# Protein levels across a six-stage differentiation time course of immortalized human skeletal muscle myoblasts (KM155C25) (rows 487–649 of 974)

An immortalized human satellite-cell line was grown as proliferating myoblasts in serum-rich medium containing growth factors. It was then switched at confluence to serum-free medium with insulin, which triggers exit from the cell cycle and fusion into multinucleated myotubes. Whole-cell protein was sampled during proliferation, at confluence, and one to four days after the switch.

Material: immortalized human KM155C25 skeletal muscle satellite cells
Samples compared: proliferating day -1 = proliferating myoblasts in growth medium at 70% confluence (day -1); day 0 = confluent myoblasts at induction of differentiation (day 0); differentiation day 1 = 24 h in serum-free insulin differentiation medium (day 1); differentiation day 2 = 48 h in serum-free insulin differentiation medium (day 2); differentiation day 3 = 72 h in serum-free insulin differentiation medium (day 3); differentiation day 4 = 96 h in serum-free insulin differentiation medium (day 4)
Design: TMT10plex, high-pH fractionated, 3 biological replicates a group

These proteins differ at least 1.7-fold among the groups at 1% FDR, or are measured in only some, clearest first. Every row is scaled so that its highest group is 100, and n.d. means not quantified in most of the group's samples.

| symbol | accession | proliferating day -1 | day 0 | differentiation day 1 | differentiation day 2 | differentiation day 3 | differentiation day 4 |
| --- | --- | --- | --- | --- | --- | --- | --- |
| DHPS | P49366 | 100 | 79 | 57 | 70 | 69 | 67 |
| AKAP12 | Q02952 | 100 | 95 | 77 | 70 | 53 | 48 |
| MTSS1 | O43312 | 50 | 63 | 100 | 99 | 96 | 85 |
| STAT1 | P42224 | 49 | 55 | 52 | 53 | 66 | 100 |
| SSR4 | P51571 | 100 | 59 | 74 | 71 | 55 | 41 |
| MCU | Q8NE86 | 47 | 56 | 67 | 64 | 86 | 100 |
| TMCC3 | Q9ULS5 | 51 | 62 | 95 | 99 | 100 | 85 |
| ANTXR2 | P58335 | 100 | 97 | 59 | 52 | 61 | 71 |
| RHEB | Q15382 | 100 | 93 | 54 | 61 | 65 | 64 |
| TNFRSF10D | Q9UBN6 | 81 | 70 | 100 | 55 | 46 | 44 |
| RPS9 | P46781 | 100 | 55 | 69 | 70 | 51 | 48 |
| RRAD | P55042 | 53 | 63 | 100 | 89 | 72 | 65 |
| ALDH6A1 | Q02252 | 49 | 58 | 72 | 80 | 91 | 100 |
| PRIM2 | P49643 | 100 | 92 | 62 | 62 | 52 | 49 |
| RANGAP1 | P46060 | 100 | 74 | 68 | 68 | 57 | 50 |
| RGS12 | O14924 | 53 | 53 | 49 | 49 | 87 | 100 |
| PM20D2 | Q8IYS1 | 47 | 54 | 50 | 53 | 74 | 100 |
| COL6A1 | P12109 | 48 | 56 | 58 | 81 | 100 | 100 |
| SGCD | Q92629 | 50 | 52 | 59 | 54 | 73 | 100 |
| KIF2C | Q99661 | 100 | 88 | 54 | 40 | 36 | 37 |
| ECE1 | P42892 | 100 | 97 | 58 | 57 | 49 | 50 |
| GPX4 | P36969 | 72 | 77 | 100 | 90 | 63 | 53 |
| TMCO3 | Q6UWJ1 | 85 | 100 | 51 | 56 | 52 | 52 |
| PECR | Q9BY49 | 45 | 54 | 63 | 66 | 92 | 100 |
| FGFR4 | P22455 | 49 | 42 | 74 | 100 | 66 | 53 |
| GPD1L | Q8N335 | 49 | 53 | 61 | 67 | 84 | 100 |
| RPL4 | P36578 | 100 | 58 | 64 | 70 | 58 | 47 |
| SIPA1L3 | O60292 | 100 | 91 | 63 | 58 | 52 | 49 |
| ME1 | P48163 | 55 | 54 | 59 | 53 | 72 | 100 |
| RPS15 | P62841 | 100 | 63 | 62 | 67 | 59 | 48 |
| SEC11A | P67812 | 100 | 53 | 83 | 87 | 60 | 50 |
| GABARAPL2 | P60520 | 88 | 74 | 51 | 75 | 100 | 98 |
| PPIB | P23284 | 100 | 59 | 76 | 75 | 56 | 48 |
| SH3BGRL3 | Q9H299 | 100 | 81 | 86 | 80 | 56 | 50 |
| NPM1 | P06748 | 100 | 53 | 86 | 95 | 52 | 47 |
| PSD3 | Q9NYI0 | 96 | 100 | 69 | 66 | 51 | 49 |
| MYF5 | P13349 | 100 | 93 | 77 | 63 | 51 | 46 |
| UBR7 | Q8N806 | 100 | 91 | 66 | 64 | 56 | 48 |
| OSTF1 | Q92882 | 100 | 76 | 74 | 70 | 54 | 49 |
| FUNDC2 | Q9BWH2 | 50 | 62 | 73 | 74 | 89 | 100 |
| ATAD2 | Q6PL18 | 100 | 92 | 57 | 48 | 47 | 46 |
| IBTK | Q9P2D0 | 75 | 71 | 48 | 76 | 100 | 96 |
| HINT3 | Q9NQE9 | 50 | 55 | 60 | 61 | 81 | 100 |
| PAM | P19021 | 89 | 100 | 56 | 63 | 69 | 80 |
| COQ9 | O75208 | 49 | 47 | 73 | 71 | 85 | 100 |
| FBLN1 | P23142 | 82 | 100 | 53 | 49 | 46 | 44 |
| ACSL3 | O95573 | 52 | 55 | 62 | 55 | 77 | 100 |
| SOX8 | P57073 | 50 | 72 | 94 | 100 | 82 | 66 |
| DAPK1 | P53355 | 55 | 68 | 100 | 95 | 83 | 81 |
| HMGB2 | P26583 | 73 | 65 | 100 | 92 | 61 | 52 |
| S100A6 | P06703 | 100 | 59 | 96 | 95 | 51 | 48 |
| PTMA | P06454 | 100 | 96 | 85 | 84 | 64 | 49 |
| DPP7 | Q9UHL4 | 49 | 57 | 75 | 86 | 92 | 100 |
| ENDOD1 | O94919 | 50 | 54 | 62 | 66 | 95 | 100 |
| FABP5 | Q01469 | 100 | 70 | 79 | 84 | 62 | 51 |
| HAGH | Q16775 | 50 | 59 | 64 | 66 | 80 | 100 |
| ASAP3 | Q8TDY4 | 46 | 61 | 62 | 67 | 100 | 98 |
| RNF181 | Q9P0P0 | 100 | 89 | 55 | 73 | 82 | 75 |
| CACNA1S | Q13698 | 39 | 42 | 48 | 38 | 75 | 100 |
| ELOVL1 | Q9BW60 | 100 | 89 | 68 | 60 | 48 | 44 |
| AGL | P35573 | 50 | 53 | 52 | 56 | 84 | 100 |
| SEPTIN11 | Q9NVA2 | 100 | 61 | 97 | 97 | 65 | 51 |
| RIF1 | Q5UIP0 | 100 | 93 | 56 | 74 | 57 | 54 |
| NES | P48681 | 60 | 62 | 57 | 54 | 79 | 100 |
| GRAMD2B | Q96HH9 | 73 | 77 | 57 | 55 | 80 | 100 |
| PTMS | P20962 | 78 | 53 | 100 | 94 | 56 | 51 |
| FKBP3 | Q00688 | 100 | 52 | 81 | 85 | 55 | 45 |
| OS9 | Q13438 | 50 | 61 | 69 | 64 | 91 | 100 |
| CASP8AP2 | Q9UKL3 | 100 | 86 | 57 | 54 | 47 | 47 |
| RAPGEF1 | Q13905 | 50 | 63 | 68 | 74 | 99 | 100 |
| TEX30 | Q5JUR7 | 100 | 79 | 52 | 50 | 49 | 48 |
| SPTLC2 | O15270 | 100 | 94 | 57 | 61 | 72 | 74 |
| SKP2 | Q13309 | 99 | 100 | 57 | 67 | 54 | 52 |
| NEU1 | Q99519 | 52 | 56 | 98 | 91 | 93 | 100 |
| RTN2 | O75298 | 49 | 65 | 68 | 75 | 76 | 100 |
| MYO18A | Q92614 | 51 | 59 | 60 | 58 | 82 | 100 |
| BCAT1 | P54687 | 51 | 55 | 59 | 58 | 84 | 100 |
| ASTN2 | O75129 | 50 | 59 | 85 | 100 | 92 | 83 |
| LRRFIP1 | Q32MZ4 | 100 | 96 | 55 | 55 | 52 | 54 |
| C11orf54 | Q9H0W9 | 51 | 57 | 87 | 80 | 96 | 100 |
| PLCE1 | Q9P212 | 50 | 56 | 52 | 60 | 75 | 100 |
| SLC25A4 | P12235 | 49 | 53 | 62 | 70 | 85 | 100 |
| COA4 | Q9NYJ1 | 47 | 63 | 50 | 70 | 92 | 100 |
| PTTG1IP | P53801 | 100 | 87 | 66 | 55 | 47 | 47 |
| LAMB1 | P07942 | 100 | 92 | 56 | 65 | 66 | 64 |
| FLT4 | P35916 | 95 | 100 | 55 | 48 | 54 | 48 |
| LSS | P48449 | 60 | 62 | 59 | 54 | 77 | 100 |
| ZHX2 | Q9Y6X8 | 51 | 58 | 100 | 98 | 99 | 97 |
| ARHGAP29 | Q52LW3 | 100 | 92 | 60 | 67 | 55 | 51 |
| WNT5A | P41221 | 100 | 100 | 53 | 51 | 54 | 60 |
| EWSR1 | Q01844 | 100 | 65 | 92 | 95 | 68 | 51 |
| FUS | P35637 | 100 | 76 | 69 | 78 | 59 | 50 |
| DCP2 | Q8IU60 | 44 | 50 | 52 | 56 | 72 | 100 |
| TBC1D1 | Q86TI0 | 52 | 61 | 64 | 58 | 79 | 100 |
| CERS2 | Q96G23 | 100 | 70 | 70 | 70 | 51 | 40 |
| DAAM1 | Q9Y4D1 | 51 | 59 | 81 | 82 | 100 | 95 |
| SEL1L | Q9UBV2 | 51 | 61 | 63 | 60 | 89 | 100 |
| TAGLN2 | P37802 | 100 | 86 | 82 | 78 | 57 | 50 |
| ACSS2 | Q9NR19 | 50 | 59 | 57 | 56 | 71 | 100 |
| MGAT1 | P26572 | 100 | 92 | 52 | 55 | 58 | 59 |
| FLNC | Q14315 | 51 | 58 | 73 | 75 | 96 | 100 |
| MLPH | Q9BV36 | 100 | 78 | 61 | 61 | 52 | 51 |
| DEPDC7 | Q96QD5 | 100 | 88 | 81 | 64 | 53 | 49 |
| NCKIPSD | Q9NZQ3 | 62 | 73 | 60 | 54 | 78 | 100 |
| SRSF5 | Q13243 | 91 | 74 | 94 | 100 | 74 | 57 |
| TUBA1C | Q9BQE3 | 100 | 56 | 79 | 71 | 51 | 47 |
| OCC1 | Q8TAD7 | 100 | 84 | 72 | 70 | 59 | 51 |
| MICAL2 | O94851 | 100 | 97 | 68 | 59 | 51 | 53 |
| ERCC6L | Q2NKX8 | 100 | 98 | 75 | 66 | 53 | 50 |
| TTC19 | Q6DKK2 | 48 | 55 | 69 | 77 | 90 | 100 |
| MLIP | Q5VWP3 | 49 | 64 | 70 | 76 | 91 | 100 |
| MYL6 | P60660 | 100 | 86 | 93 | 96 | 63 | 52 |
| PROSER2 | Q86WR7 | 89 | 100 | 62 | 55 | 48 | 51 |
| PLEKHD1 | A6NEE1 | 47 | 59 | 44 | 40 | 78 | 100 |
| NUAK1 | O60285 | 52 | 55 | 48 | 81 | 96 | 100 |
| ALCAM | Q13740 | 100 | 84 | 78 | 73 | 56 | 50 |
| RB1 | P06400 | 100 | 82 | 55 | 57 | 58 | 54 |
| FN1 | P02751 | 100 | 96 | 56 | 53 | 52 | 57 |
| TSPAN4 | O14817 | 91 | 100 | 52 | 61 | 75 | 77 |
| STIM1 | Q13586 | 52 | 58 | 67 | 63 | 87 | 100 |
| ABCD1 | P33897 | 52 | 57 | 69 | 67 | 82 | 100 |
| TMOD3 | Q9NYL9 | 100 | 92 | 78 | 75 | 58 | 51 |
| DGLUCY | Q7Z3D6 | 47 | 58 | 73 | 76 | 95 | 100 |
| ABLIM2 | Q6H8Q1 | 49 | 60 | 76 | 68 | 83 | 100 |
| SREBF1 | P36956 | 51 | 66 | 83 | 71 | 100 | 97 |
| CHRAC1 | Q9NRG0 | 100 | 72 | 82 | 77 | 60 | 49 |
| HYOU1 | Q9Y4L1 | 58 | 61 | 57 | 54 | 85 | 100 |
| P4HA1 | P13674 | 61 | 68 | 62 | 56 | 81 | 100 |
| HNRNPD | Q14103 | 97 | 54 | 99 | 100 | 61 | 53 |
| JUNB | P17275 | 95 | 100 | 52 | 52 | 53 | 55 |
| CD276 | Q5ZPR3 | 63 | 66 | 58 | 54 | 84 | 100 |
| CCNY | Q8ND76 | 52 | 62 | 66 | 73 | 92 | 100 |
| KIAA0586 | Q9BVV6 | 100 | 84 | 53 | 68 | 69 | 67 |
| HTRA1 | Q92743 | 56 | 58 | 96 | 100 | 81 | 71 |
| CHST3 | Q7LGC8 | 100 | 91 | 56 | 65 | 76 | 84 |
| MMP2 | P08253 | 80 | 100 | 89 | 63 | 51 | 50 |
| CORO1A | P31146 | 100 | 83 | 79 | 71 | 62 | 51 |
| ELAVL2 | Q12926 | 52 | 57 | 65 | 66 | 90 | 100 |
| TRIR | Q9BQ61 | 100 | 74 | 69 | 69 | 58 | 52 |
| LHPP | Q9H008 | 49 | 69 | 83 | 80 | 95 | 100 |
| TMT1A | Q9H8H3 | 56 | 72 | 100 | 93 | 87 | 88 |
| NDUFB11 | Q9NX14 | 53 | 76 | 67 | 72 | 93 | 100 |
| KSR1 | Q8IVT5 | 48 | 54 | 57 | 64 | 85 | 100 |
| PAPSS2 | O95340 | 100 | 85 | 64 | 63 | 53 | 53 |
| NT5E | P21589 | 100 | 80 | 85 | 79 | 59 | 51 |
| HNRNPAB | Q99729 | 100 | 66 | 72 | 68 | 54 | 48 |
| PCDHB14 | Q9Y5E9 | 55 | 71 | 100 | 83 | 82 | 79 |
| EVL | Q9UI08 | 52 | 54 | 63 | 64 | 84 | 100 |
| DCN | P07585 | 53 | 100 | 65 | 53 | 58 | 60 |
| LAMB2 | P55268 | 55 | 69 | 86 | 71 | 89 | 100 |
| ARF4 | P18085 | 100 | 62 | 69 | 68 | 58 | 49 |
| TRIP13 | Q15645 | 100 | 93 | 80 | 73 | 59 | 52 |
| CDC37L1 | Q7L3B6 | 53 | 65 | 60 | 62 | 91 | 100 |
| ENG | P17813 | 100 | 85 | 58 | 59 | 53 | 57 |
| TPP1 | O14773 | 54 | 54 | 91 | 100 | 93 | 95 |
| NAA10 | P41227 | 100 | 59 | 73 | 70 | 59 | 48 |
| RAB15 | P59190 | 69 | 65 | 52 | 68 | 100 | 98 |
| SLC1A5 | Q15758 | 100 | 82 | 57 | 55 | 55 | 62 |
| TPCN1 | Q9ULQ1 | 52 | 71 | 77 | 92 | 97 | 100 |
| TMPO | P42166 | 100 | 90 | 85 | 76 | 60 | 53 |
| ANTXR1 | Q9H6X2 | 100 | 88 | 60 | 53 | 55 | 70 |
| MATR3 | P43243 | 54 | 82 | 71 | 68 | 90 | 100 |
| PSME1 | Q06323 | 53 | 66 | 72 | 74 | 88 | 100 |